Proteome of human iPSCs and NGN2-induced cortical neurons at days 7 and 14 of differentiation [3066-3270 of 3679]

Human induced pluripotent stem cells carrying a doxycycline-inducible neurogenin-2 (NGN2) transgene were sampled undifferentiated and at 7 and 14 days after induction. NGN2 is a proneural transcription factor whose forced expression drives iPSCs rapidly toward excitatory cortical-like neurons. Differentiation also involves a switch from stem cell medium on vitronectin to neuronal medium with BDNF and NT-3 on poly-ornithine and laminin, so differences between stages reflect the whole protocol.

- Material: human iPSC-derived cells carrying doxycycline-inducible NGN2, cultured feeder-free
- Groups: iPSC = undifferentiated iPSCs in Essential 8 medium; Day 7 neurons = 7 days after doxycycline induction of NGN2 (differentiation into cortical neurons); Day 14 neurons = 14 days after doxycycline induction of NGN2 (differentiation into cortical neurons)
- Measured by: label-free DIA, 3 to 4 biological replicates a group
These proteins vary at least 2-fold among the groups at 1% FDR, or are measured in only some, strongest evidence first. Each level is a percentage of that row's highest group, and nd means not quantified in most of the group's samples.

METTL21A (Protein N-lysine methyltransferase METTL21A) [Q8WXB1]: iPSC = 100, Day 7 neurons = 47, Day 14 neurons = 41; ARPC1B (Actin-related protein 2/3 complex subunit 1B) [O15143]: iPSC = 100, Day 7 neurons = 50, Day 14 neurons = 50; TDP1 (Tyrosyl-DNA phosphodiesterase 1) [Q9NUW8]: iPSC = 100, Day 7 neurons = 43, Day 14 neurons = 45; ACSL6 (Long-chain-fatty-acid--CoA ligase 6) [Q9UKU0]: iPSC = 100, Day 7 neurons = 40, Day 14 neurons = 67; SEMA5A (Semaphorin-5A) [Q13591]: iPSC = nd, Day 7 neurons = 40, Day 14 neurons = 100; SERAC1 (Protein SERAC1) [Q96JX3]: iPSC = 36, Day 7 neurons = 100, Day 14 neurons = 86; LIMS1 (LIM and senescent cell antigen-like-containing domain protein 1) [P48059]: iPSC = 100, Day 7 neurons = 46, Day 14 neurons = 50; SLC7A11 (Cystine/glutamate transporter) [Q9UPY5]: iPSC = 34, Day 7 neurons = 69, Day 14 neurons = 100; DTX2 (Probable E3 ubiquitin-protein ligase DTX2) [Q86UW9]: iPSC = 100, Day 7 neurons = 25, Day 14 neurons = 40; GALNT1 (Polypeptide N-acetylgalactosaminyltransferase 1) [Q10472]: iPSC = 100, Day 7 neurons = 46, Day 14 neurons = 47.
SNPH (Syntaphilin) [O15079]: iPSC = nd, Day 7 neurons = 37, Day 14 neurons = 100; ZNF219 (Zinc finger protein 219) [Q9P2Y4]: iPSC = 100, Day 7 neurons = 48, Day 14 neurons = 66; FAH (Fumarylacetoacetase) [P16930]: iPSC = 100, Day 7 neurons = 44, Day 14 neurons = 49; SARNP (SAP domain-containing ribonucleoprotein) [P82979]: iPSC = 100, Day 7 neurons = 65, Day 14 neurons = 48; RIDA (2-iminobutanoate/2-iminopropanoate deaminase) [P52758]: iPSC = 100, Day 7 neurons = 55, Day 14 neurons = 49; PHYH (Phytanoyl-CoA dioxygenase, peroxisomal) [O14832]: iPSC = 100, Day 7 neurons = 40, Day 14 neurons = 55; CD2BP2 (CD2 antigen cytoplasmic tail-binding protein 2) [O95400]: iPSC = 100, Day 7 neurons = 43, Day 14 neurons = 44; SLC20A1 (Sodium-dependent phosphate transporter 1) [Q8WUM9]: iPSC = 100, Day 7 neurons = 41, Day 14 neurons = 67; LRRC42 (Leucine-rich repeat-containing protein 42) [Q9Y546]: iPSC = 100, Day 7 neurons = 38, Day 14 neurons = 54; PDCD2 (Programmed cell death protein 2) [Q16342]: iPSC = 100, Day 7 neurons = 34, Day 14 neurons = 42.
PJA2 (E3 ubiquitin-protein ligase Praja-2) [O43164]: iPSC = 40, Day 7 neurons = 100, Day 14 neurons = 72; MYO19 (Unconventional myosin-XIX) [Q96H55]: iPSC = 100, Day 7 neurons = 44, Day 14 neurons = 44; NEPRO (Nucleolus and neural progenitor protein) [Q6NW34]: iPSC = 100, Day 7 neurons = 49, Day 14 neurons = 51; OPA3 (Optic atrophy 3 protein) [Q9H6K4]: iPSC = 47, Day 7 neurons = 86, Day 14 neurons = 100; PFKFB3 (6-phosphofructo-2-kinase/fructose-2,6-bisphosphatase 3) [Q16875]: iPSC = 38, Day 7 neurons = 98, Day 14 neurons = 100; TKFC (Triokinase/FMN cyclase) [Q3LXA3]: iPSC = 50, Day 7 neurons = 100, Day 14 neurons = 64; CUX1 (Homeobox protein cut-like 1) [P39880]: iPSC = 100, Day 7 neurons = 48, Day 14 neurons = 52; CIRBP (Cold-inducible RNA-binding protein) [Q14011]: iPSC = 42, Day 7 neurons = 100, Day 14 neurons = 72; CWC25 (Pre-mRNA-splicing factor CWC25 homolog) [Q9NXE8]: iPSC = 100, Day 7 neurons = 41, Day 14 neurons = nd; SIRT3 (NAD-dependent protein deacetylase sirtuin-3, mitochondrial) [Q9NTG7]: iPSC = 44, Day 7 neurons = 86, Day 14 neurons = 100.
ACOX3 (Peroxisomal acyl-coenzyme A oxidase 3) [O15254]: iPSC = 45, Day 7 neurons = 92, Day 14 neurons = 100; NRXN2 (Neurexin-2) [Q9P2S2]: iPSC = nd, Day 7 neurons = 50, Day 14 neurons = 100; DDX28 (Probable ATP-dependent RNA helicase DDX28) [Q9NUL7]: iPSC = 100, Day 7 neurons = 46, Day 14 neurons = 53; ZGPAT (Zinc finger CCCH-type with G patch domain-containing protein) [Q8N5A5]: iPSC = 100, Day 7 neurons = 49, Day 14 neurons = 46; IQGAP3 (Ras GTPase-activating-like protein IQGAP3) [Q86VI3]: iPSC = 100, Day 7 neurons = nd, Day 14 neurons = 36; PREB (Guanine nucleotide-exchange factor SEC12) [Q9HCU5]: iPSC = 50, Day 7 neurons = 90, Day 14 neurons = 100; AREL1 (Apoptosis-resistant E3 ubiquitin protein ligase 1) [O15033]: iPSC = 39, Day 7 neurons = 100, Day 14 neurons = 91; ATP5PF (ATP synthase peripheral stalk subunit F6, mitochondrial) [P18859]: iPSC = 34, Day 7 neurons = 100, Day 14 neurons = 46; NQO2 (Ribosyldihydronicotinamide dehydrogenase [quinone]) [P16083]: iPSC = 100, Day 7 neurons = 44, Day 14 neurons = 47; ASRGL1 (Isoaspartyl peptidase/L-asparaginase) [Q7L266]: iPSC = 45, Day 7 neurons = 66, Day 14 neurons = 100.
DPH5 (Diphthine methyl ester synthase) [Q9H2P9]: iPSC = 100, Day 7 neurons = 49, Day 14 neurons = 55; TCEAL2 (Transcription elongation factor A protein-like 2) [Q9H3H9]: iPSC = 100, Day 7 neurons = 45, Day 14 neurons = 62; NDUFB8 (NADH dehydrogenase [ubiquinone] 1 beta subcomplex subunit 8, mitochondrial) [O95169]: iPSC = 37, Day 7 neurons = 77, Day 14 neurons = 100; SP8 (Transcription factor Sp8) [Q8IXZ3]: iPSC = 100, Day 7 neurons = nd, Day 14 neurons = 44; DCAF8 (DDB1- and CUL4-associated factor 8) [Q5TAQ9]: iPSC = 100, Day 7 neurons = 49, Day 14 neurons = 42; MACROH2A1 (Core histone macro-H2A.1) [O75367]: iPSC = 50, Day 7 neurons = 85, Day 14 neurons = 100; APIP (Methylthioribulose-1-phosphate dehydratase) [Q96GX9]: iPSC = 100, Day 7 neurons = 55, Day 14 neurons = 42; TWNK (Twinkle mtDNA helicase) [Q96RR1]: iPSC = 100, Day 7 neurons = 38, Day 14 neurons = 56; WDR45 (WD repeat domain phosphoinositide-interacting protein 4) [Q9Y484]: iPSC = 46, Day 7 neurons = 100, Day 14 neurons = 93; ABHD14B (Putative protein-lysine deacylase ABHD14B) [Q96IU4]: iPSC = 45, Day 7 neurons = 100, Day 14 neurons = 48.
ZC3H10 (Zinc finger CCCH domain-containing protein 10) [Q96K80]: iPSC = 100, Day 7 neurons = 35, Day 14 neurons = nd; ESS2 (Splicing factor ESS-2 homolog) [Q96DF8]: iPSC = 100, Day 7 neurons = 48, Day 14 neurons = 47; WDFY2 (WD repeat and FYVE domain-containing protein 2) [Q96P53]: iPSC = 48, Day 7 neurons = 87, Day 14 neurons = 100; RND2 (Rho-related GTP-binding protein RhoN) [P52198]: iPSC = 47, Day 7 neurons = 95, Day 14 neurons = 100; THOP1 (Thimet oligopeptidase) [P52888]: iPSC = 100, Day 7 neurons = 72, Day 14 neurons = 49; NDUFB3 (NADH dehydrogenase [ubiquinone] 1 beta subcomplex subunit 3) [O43676]: iPSC = 48, Day 7 neurons = 91, Day 14 neurons = 100; ABLIM1 (Actin-binding LIM protein 1) [O14639]: iPSC = 44, Day 7 neurons = 59, Day 14 neurons = 100; PRRC1 (Protein PRRC1) [Q96M27]: iPSC = 100, Day 7 neurons = 69, Day 14 neurons = 47; RC3H2 (Roquin-2) [Q9HBD1]: iPSC = 29, Day 7 neurons = 100, Day 14 neurons = 75; ING5 (Inhibitor of growth protein 5) [Q8WYH8]: iPSC = 100, Day 7 neurons = nd, Day 14 neurons = 32.
CTU2 (Cytoplasmic tRNA 2-thiolation protein 2) [Q2VPK5]: iPSC = 100, Day 7 neurons = 43, Day 14 neurons = 78; ACTL6A (Actin-like protein 6A) [O96019]: iPSC = 100, Day 7 neurons = 65, Day 14 neurons = 49; WDR4 (tRNA (guanine-N(7)-)-methyltransferase non-catalytic subunit WDR4) [P57081]: iPSC = 100, Day 7 neurons = 51, Day 14 neurons = 49; LYRM2 (LYR motif-containing protein 2) [Q9NU23]: iPSC = 42, Day 7 neurons = 93, Day 14 neurons = 100; PSAP (Prosaposin) [P07602]: iPSC = 44, Day 7 neurons = 100, Day 14 neurons = 61; CEP44 (Centrosomal protein of 44 kDa) [Q9C0F1]: iPSC = 100, Day 7 neurons = 38, Day 14 neurons = 34; CREBBP (CREB-binding protein) [Q92793]: iPSC = 100, Day 7 neurons = 58, Day 14 neurons = 48; SHC1 (SHC-transforming protein 1) [P29353]: iPSC = 100, Day 7 neurons = 63, Day 14 neurons = 50; HLCS (Biotin--protein ligase) [P50747]: iPSC = 50, Day 7 neurons = 74, Day 14 neurons = 100; WDR91 (WD repeat-containing protein 91) [A4D1P6]: iPSC = 48, Day 7 neurons = 100, Day 14 neurons = 87.
GCHFR (GTP cyclohydrolase 1 feedback regulatory protein) [P30047]: iPSC = 100, Day 7 neurons = 62, Day 14 neurons = 40; MLLT10 (Protein AF-10) [P55197]: iPSC = 100, Day 7 neurons = 48, Day 14 neurons = 36; SUPT4H1 (Transcription elongation factor SPT4) [P63272]: iPSC = 100, Day 7 neurons = 58, Day 14 neurons = 40; MTG1 (Mitochondrial ribosome-associated GTPase 1) [Q9BT17]: iPSC = 100, Day 7 neurons = 44, Day 14 neurons = 49; LSM12 (Protein LSM12) [Q3MHD2]: iPSC = 100, Day 7 neurons = 68, Day 14 neurons = 46; SYT3 (Synaptotagmin-3) [Q9BQG1]: iPSC = 62, Day 7 neurons = 26, Day 14 neurons = 100; ERI1 (3'-5' exoribonuclease 1) [Q8IV48]: iPSC = 100, Day 7 neurons = 45, Day 14 neurons = 67; ABCA1 (Phospholipid-transporting ATPase ABCA1) [O95477]: iPSC = 44, Day 7 neurons = 94, Day 14 neurons = 100; LOXL2 (Lysyl oxidase homolog 2) [Q9Y4K0]: iPSC = 100, Day 7 neurons = 33, Day 14 neurons = 66; PYM1 (Partner of Y14 and mago) [Q9BRP8]: iPSC = 100, Day 7 neurons = 80, Day 14 neurons = 46.
MTCL2 (Microtubule cross-linking factor 2) [O94964]: iPSC = 46, Day 7 neurons = 100, Day 14 neurons = 71; DNPEP (Aspartyl aminopeptidase) [Q9ULA0]: iPSC = 100, Day 7 neurons = 64, Day 14 neurons = 48; MTERF3 (Transcription termination factor 3, mitochondrial) [Q96E29]: iPSC = 100, Day 7 neurons = 42, Day 14 neurons = 49; GARS1 (Glycine--tRNA ligase) [P41250]: iPSC = 45, Day 7 neurons = 100, Day 14 neurons = 80; OLFML3 (Olfactomedin-like protein 3) [Q9NRN5]: iPSC = 100, Day 7 neurons = nd, Day 14 neurons = 36; TLN2 (Talin-2) [Q9Y4G6]: iPSC = 49, Day 7 neurons = 68, Day 14 neurons = 100; ATRN (Attractin) [O75882]: iPSC = 48, Day 7 neurons = 97, Day 14 neurons = 100; ABRAXAS2 (BRISC complex subunit Abraxas 2) [Q15018]: iPSC = 46, Day 7 neurons = 93, Day 14 neurons = 100; FANCG (Fanconi anemia group G protein) [O15287]: iPSC = 100, Day 7 neurons = nd, Day 14 neurons = 34; WDR55 (WD repeat-containing protein 55) [Q9H6Y2]: iPSC = 100, Day 7 neurons = 59, Day 14 neurons = 45.
PRR14L (Protein PRR14L) [Q5THK1]: iPSC = 100, Day 7 neurons = 40, Day 14 neurons = nd; FAM32A (Protein FAM32A) [Q9Y421]: iPSC = 100, Day 7 neurons = 55, Day 14 neurons = 47; TSPYL5 (Testis-specific Y-encoded-like protein 5) [Q86VY4]: iPSC = 41, Day 7 neurons = 89, Day 14 neurons = 100; KRR1 (KRR1 small subunit processome component homolog) [Q13601]: iPSC = 100, Day 7 neurons = 49, Day 14 neurons = 57; TMTC3 (Protein O-mannosyl-transferase TMTC3) [Q6ZXV5]: iPSC = 100, Day 7 neurons = 46, Day 14 neurons = 50; DNAJB12 (DnaJ homolog subfamily B member 12) [Q9NXW2]: iPSC = 100, Day 7 neurons = 47, Day 14 neurons = 58; DAXX (Death domain-associated protein 6) [Q9UER7]: iPSC = 100, Day 7 neurons = 48, Day 14 neurons = 52; PTP4A2 (Protein tyrosine phosphatase type IVA 2) [Q12974]: iPSC = 47, Day 7 neurons = 78, Day 14 neurons = 100; CHCHD4 (Mitochondrial intermembrane space import and assembly protein 40) [Q8N4Q1]: iPSC = 100, Day 7 neurons = 60, Day 14 neurons = 45; UCKL1 (Uridine-cytidine kinase-like 1) [Q9NWZ5]: iPSC = 50, Day 7 neurons = 100, Day 14 neurons = 99.
SDCCAG8 (Serologically defined colon cancer antigen 8) [Q86SQ7]: iPSC = 40, Day 7 neurons = 100, Day 14 neurons = 89; WDCP (WD repeat and coiled-coil-containing protein) [Q9H6R7]: iPSC = 100, Day 7 neurons = 46, Day 14 neurons = 56; CENPV (Centromere protein V) [Q7Z7K6]: iPSC = 49, Day 7 neurons = 82, Day 14 neurons = 100; ERC1 (ELKS/Rab6-interacting/CAST family member 1) [Q8IUD2]: iPSC = 49, Day 7 neurons = 77, Day 14 neurons = 100; BAG3 (BAG family molecular chaperone regulator 3) [O95817]: iPSC = 100, Day 7 neurons = 85, Day 14 neurons = 48; SEH1L (Nucleoporin SEH1) [Q96EE3]: iPSC = 100, Day 7 neurons = 58, Day 14 neurons = 48; USF2 (Upstream stimulatory factor 2) [Q15853]: iPSC = 100, Day 7 neurons = 57, Day 14 neurons = 43; ZNF644 (Zinc finger protein 644) [Q9H582]: iPSC = 100, Day 7 neurons = 45, Day 14 neurons = 51; SNRPE (Small nuclear ribonucleoprotein E) [P62304]: iPSC = 100, Day 7 neurons = 58, Day 14 neurons = 48; TMCC3 (Transmembrane and coiled-coil domain protein 3) [Q9ULS5]: iPSC = nd, Day 7 neurons = 45, Day 14 neurons = 100.
HMGXB4 (HMG domain-containing protein 4) [Q9UGU5]: iPSC = 100, Day 7 neurons = 41, Day 14 neurons = 31; RUNDC3B (RUN domain-containing protein 3B) [Q96NL0]: iPSC = nd, Day 7 neurons = 45, Day 14 neurons = 100; CASC3 (Protein CASC3) [O15234]: iPSC = 100, Day 7 neurons = 51, Day 14 neurons = 40; BAD (Bcl2-associated agonist of cell death) [Q92934]: iPSC = 47, Day 7 neurons = 93, Day 14 neurons = 100; PLCXD3 (PI-PLC X domain-containing protein 3) [Q63HM9]: iPSC = nd, Day 7 neurons = 43, Day 14 neurons = 100; NPTN (Neuroplastin) [Q9Y639]: iPSC = 45, Day 7 neurons = 100, Day 14 neurons = 100; PGBD5 (PiggyBac transposable element-derived protein 5) [Q8N414]: iPSC = 39, Day 7 neurons = 83, Day 14 neurons = 100; TTC19 (Tetratricopeptide repeat protein 19, mitochondrial) [Q6DKK2]: iPSC = 100, Day 7 neurons = 58, Day 14 neurons = 50; TFDP1 (Transcription factor Dp-1) [Q14186]: iPSC = 100, Day 7 neurons = 43, Day 14 neurons = 49; ZNF609 (Zinc finger protein 609) [O15014]: iPSC = 100, Day 7 neurons = 63, Day 14 neurons = 45.
DNAJB4 (DnaJ homolog subfamily B member 4) [Q9UDY4]: iPSC = 48, Day 7 neurons = 90, Day 14 neurons = 100; PLEKHJ1 (Pleckstrin homology domain-containing family J member 1) [Q9NW61]: iPSC = 41, Day 7 neurons = 99, Day 14 neurons = 100; RCE1 (CAAX prenyl protease 2) [Q9Y256]: iPSC = 100, Day 7 neurons = 36, Day 14 neurons = nd; PTPA (Serine/threonine-protein phosphatase 2A activator) [Q15257]: iPSC = 48, Day 7 neurons = 100, Day 14 neurons = 75; SAMD4B (Protein Smaug homolog 2) [Q5PRF9]: iPSC = 100, Day 7 neurons = 46, Day 14 neurons = 52; ANTXR2 (Anthrax toxin receptor 2) [P58335]: iPSC = 37, Day 7 neurons = 69, Day 14 neurons = 100; PTMA (Prothymosin alpha) [P06454]: iPSC = 100, Day 7 neurons = 42, Day 14 neurons = 29; AK6 (Adenylate kinase isoenzyme 6) [Q9Y3D8]: iPSC = 100, Day 7 neurons = 49, Day 14 neurons = 60; NDFIP2 (NEDD4 family-interacting protein 2) [Q9NV92]: iPSC = 36, Day 7 neurons = 61, Day 14 neurons = 100; ENSA (Alpha-endosulfine) [O43768]: iPSC = 100, Day 7 neurons = 55, Day 14 neurons = 45.
JMJD7 (Bifunctional peptidase and (3S)-lysyl hydroxylase JMJD7) [P0C870]: iPSC = 45, Day 7 neurons = 100, Day 14 neurons = 86; UTP23 (rRNA-processing protein UTP23 homolog) [Q9BRU9]: iPSC = 100, Day 7 neurons = 42, Day 14 neurons = 49; SHC3 (SHC-transforming protein 3) [Q92529]: iPSC = 38, Day 7 neurons = nd, Day 14 neurons = 100; TRIM67 (Tripartite motif-containing protein 67) [Q6ZTA4]: iPSC = nd, Day 7 neurons = 43, Day 14 neurons = 100; ZER1 (Protein zer-1 homolog) [Q7Z7L7]: iPSC = 49, Day 7 neurons = 100, Day 14 neurons = 98; GABARAPL2 (Gamma-aminobutyric acid receptor-associated protein-like 2) [P60520]: iPSC = 47, Day 7 neurons = 100, Day 14 neurons = 98; SETD6 (N-lysine methyltransferase SETD6) [Q8TBK2]: iPSC = 100, Day 7 neurons = nd, Day 14 neurons = 46; RNF167 (E3 ubiquitin-protein ligase RNF167) [Q9H6Y7]: iPSC = 100, Day 7 neurons = 49, Day 14 neurons = 62; CENPA (Histone H3-like centromeric protein A) [P49450]: iPSC = 26, Day 7 neurons = 56, Day 14 neurons = 100; CAMSAP3 (Calmodulin-regulated spectrin-associated protein 3) [Q9P1Y5]: iPSC = 44, Day 7 neurons = 59, Day 14 neurons = 100.
KDM3A (Lysine-specific demethylase 3A) [Q9Y4C1]: iPSC = 100, Day 7 neurons = 47, Day 14 neurons = 57; PIK3R1 (Phosphatidylinositol 3-kinase regulatory subunit alpha) [P27986]: iPSC = 43, Day 7 neurons = 96, Day 14 neurons = 100; SIK2 (Serine/threonine-protein kinase SIK2) [Q9H0K1]: iPSC = 39, Day 7 neurons = 82, Day 14 neurons = 100; ENO1 (Alpha-enolase) [P06733]: iPSC = 100, Day 7 neurons = 78, Day 14 neurons = 49; FBXO41 (F-box only protein 41) [Q8TF61]: iPSC = nd, Day 7 neurons = 40, Day 14 neurons = 100; UAP1 (UDP-N-acetylhexosamine pyrophosphorylase) [Q16222]: iPSC = 100, Day 7 neurons = 45, Day 14 neurons = 62; DDI2 (Protein DDI1 homolog 2) [Q5TDH0]: iPSC = 100, Day 7 neurons = 71, Day 14 neurons = 49; GPRASP2 (G-protein coupled receptor-associated sorting protein 2) [Q96D09]: iPSC = 48, Day 7 neurons = 100, Day 14 neurons = 87; DMAC1 (Distal membrane-arm assembly complex protein 1) [Q96GE9]: iPSC = 100, Day 7 neurons = 46, Day 14 neurons = 50; RPL15 (Large ribosomal subunit protein eL15) [P61313]: iPSC = 100, Day 7 neurons = 53, Day 14 neurons = 49.
SAT2 (Thialysine N-epsilon-acetyltransferase) [Q96F10]: iPSC = 41, Day 7 neurons = 100, Day 14 neurons = 88; UHRF2 (E3 ubiquitin-protein ligase UHRF2) [Q96PU4]: iPSC = 100, Day 7 neurons = 61, Day 14 neurons = 48; MT-ND4 (NADH-ubiquinone oxidoreductase chain 4) [P03905]: iPSC = 42, Day 7 neurons = 77, Day 14 neurons = 100; QPRT (Nicotinate-nucleotide pyrophosphorylase [carboxylating]) [Q15274]: iPSC = 46, Day 7 neurons = 100, Day 14 neurons = 83; HYI (Putative hydroxypyruvate isomerase) [Q5T013]: iPSC = 39, Day 7 neurons = 100, Day 14 neurons = 99; SPEN (Msx2-interacting protein) [Q96T58]: iPSC = 100, Day 7 neurons = 57, Day 14 neurons = 49; PAXX (Protein PAXX) [Q9BUH6]: iPSC = 40, Day 7 neurons = 100, Day 14 neurons = 69; PSAT1 (Phosphoserine aminotransferase) [Q9Y617]: iPSC = 100, Day 7 neurons = 45, Day 14 neurons = 52; RAB39A (Ras-related protein Rab-39A) [Q14964]: iPSC = 41, Day 7 neurons = 100, Day 14 neurons = 98; TPM4 (Tropomyosin alpha-4 chain) [P67936]: iPSC = 100, Day 7 neurons = 72, Day 14 neurons = 50.
TMEM260 (Protein O-mannosyl-transferase TMEM260) [Q9NX78]: iPSC = 35, Day 7 neurons = 67, Day 14 neurons = 100; FBXO3 (F-box only protein 3) [Q9UK99]: iPSC = 48, Day 7 neurons = 100, Day 14 neurons = 78; ATG14 (Beclin 1-associated autophagy-related key regulator) [Q6ZNE5]: iPSC = 100, Day 7 neurons = 48, Day 14 neurons = 46; ETV6 (Transcription factor ETV6) [P41212]: iPSC = 100, Day 7 neurons = 36, Day 14 neurons = 38; C11orf68 (UPF0696 protein C11orf68) [Q9H3H3]: iPSC = 46, Day 7 neurons = 100, Day 14 neurons = 92; DVL1 (Segment polarity protein dishevelled homolog DVL-1) [O14640]: iPSC = 45, Day 7 neurons = 86, Day 14 neurons = 100; TMED7 (Transmembrane emp24 domain-containing protein 7) [Q9Y3B3]: iPSC = 49, Day 7 neurons = 93, Day 14 neurons = 100; MBTD1 (MBT domain-containing protein 1) [Q05BQ5]: iPSC = 100, Day 7 neurons = 52, Day 14 neurons = 50; GNAL (Guanine nucleotide-binding protein G(olf) subunit alpha) [P38405]: iPSC = nd, Day 7 neurons = 43, Day 14 neurons = 100; CNTNAP3B/CNTNAP3 (Contactin-associated protein-like 3B) [Q96NU0]: iPSC = nd, Day 7 neurons = 40, Day 14 neurons = 100.
RPUSD2 (Pseudouridylate synthase RPUSD2) [Q8IZ73]: iPSC = 100, Day 7 neurons = 53, Day 14 neurons = 48; EIF5A2 (Eukaryotic translation initiation factor 5A-2) [Q9GZV4]: iPSC = 31, Day 7 neurons = 100, Day 14 neurons = 100; SOAT1 (Sterol O-acyltransferase 1) [P35610]: iPSC = 45, Day 7 neurons = 55, Day 14 neurons = 100; CRIPT (Cysteine-rich PDZ-binding protein) [Q9P021]: iPSC = 100, Day 7 neurons = 85, Day 14 neurons = 41; RAB27A (Ras-related protein Rab-27A) [P51159]: iPSC = 46, Day 7 neurons = nd, Day 14 neurons = 100; PXK (PX domain-containing protein kinase-like protein) [Q7Z7A4]: iPSC = 45, Day 7 neurons = 100, Day 14 neurons = 86; SLC25A3 (Solute carrier family 25 member 3) [Q00325]: iPSC = 49, Day 7 neurons = 77, Day 14 neurons = 100; NAA20 (N-alpha-acetyltransferase 20) [P61599]: iPSC = 100, Day 7 neurons = 59, Day 14 neurons = 49; REEP4 (Receptor expression-enhancing protein 4) [Q9H6H4]: iPSC = 100, Day 7 neurons = 48, Day 14 neurons = 60; ABHD5 (1-acylglycerol-3-phosphate O-acyltransferase ABHD5) [Q8WTS1]: iPSC = 38, Day 7 neurons = 79, Day 14 neurons = 100.
RANBP1 (Ran-specific GTPase-activating protein) [P43487]: iPSC = 100, Day 7 neurons = 51, Day 14 neurons = 48; ARFGAP3 (ADP-ribosylation factor GTPase-activating protein 3) [Q9NP61]: iPSC = 42, Day 7 neurons = 100, Day 14 neurons = 68; MLLT11 (Protein AF1q) [Q13015]: iPSC = 35, Day 7 neurons = 100, Day 14 neurons = 56; VAMP4 (Vesicle-associated membrane protein 4) [O75379]: iPSC = 47, Day 7 neurons = 100, Day 14 neurons = 87; CDC42EP4 (Cdc42 effector protein 4) [Q9H3Q1]: iPSC = 44, Day 7 neurons = 100, Day 14 neurons = 70; RMI2 (RecQ-mediated genome instability protein 2) [Q96E14]: iPSC = 100, Day 7 neurons = nd, Day 14 neurons = 37; LRATD2 (Protein LRATD2) [Q96KN1]: iPSC = 100, Day 7 neurons = nd, Day 14 neurons = 39; CEP350 (Centrosome-associated protein 350) [Q5VT06]: iPSC = 100, Day 7 neurons = 46, Day 14 neurons = 43; KANSL2 (KAT8 regulatory NSL complex subunit 2) [Q9H9L4]: iPSC = 100, Day 7 neurons = 38, Day 14 neurons = 52; DGKD (Diacylglycerol kinase delta) [Q16760]: iPSC = 44, Day 7 neurons = 91, Day 14 neurons = 100.
DYM (Dymeclin) [Q7RTS9]: iPSC = 100, Day 7 neurons = 74, Day 14 neurons = 49; SH3KBP1 (SH3 domain-containing kinase-binding protein 1) [Q96B97]: iPSC = 38, Day 7 neurons = 63, Day 14 neurons = 100; DEPDC5 (GATOR1 complex protein DEPDC5) [O75140]: iPSC = 36, Day 7 neurons = 100, Day 14 neurons = 77; ITGA2 (Integrin alpha-2) [P17301]: iPSC = 100, Day 7 neurons = nd, Day 14 neurons = 45; CEP76 (Centrosomal protein of 76 kDa) [Q8TAP6]: iPSC = 100, Day 7 neurons = nd, Day 14 neurons = 32; UBE3D (E3 ubiquitin-protein ligase E3D) [Q7Z6J8]: iPSC = 100, Day 7 neurons = 51, Day 14 neurons = 49; MGRN1 (E3 ubiquitin-protein ligase MGRN1) [O60291]: iPSC = 48, Day 7 neurons = 100, Day 14 neurons = 76; TNRC6A (Trinucleotide repeat-containing gene 6A protein) [Q8NDV7]: iPSC = 100, Day 7 neurons = nd, Day 14 neurons = 34; TMEM222 (Transmembrane protein 222) [Q9H0R3]: iPSC = 43, Day 7 neurons = 90, Day 14 neurons = 100; MTPN (Myotrophin) [P58546]: iPSC = 46, Day 7 neurons = 100, Day 14 neurons = 82.
MED29 (Mediator of RNA polymerase II transcription subunit 29) [Q9NX70]: iPSC = 100, Day 7 neurons = 57, Day 14 neurons = 49; MAGI2 (Membrane-associated guanylate kinase, WW and PDZ domain-containing protein 2) [Q86UL8]: iPSC = nd, Day 7 neurons = 40, Day 14 neurons = 100; MAOA (Amine oxidase [flavin-containing] A) [P21397]: iPSC = 38, Day 7 neurons = 62, Day 14 neurons = 100; ZC3H4 (Zinc finger CCCH domain-containing protein 4) [Q9UPT8]: iPSC = 100, Day 7 neurons = 69, Day 14 neurons = 46; DENND4B (DENN domain-containing protein 4B) [O75064]: iPSC = 47, Day 7 neurons = 84, Day 14 neurons = 100.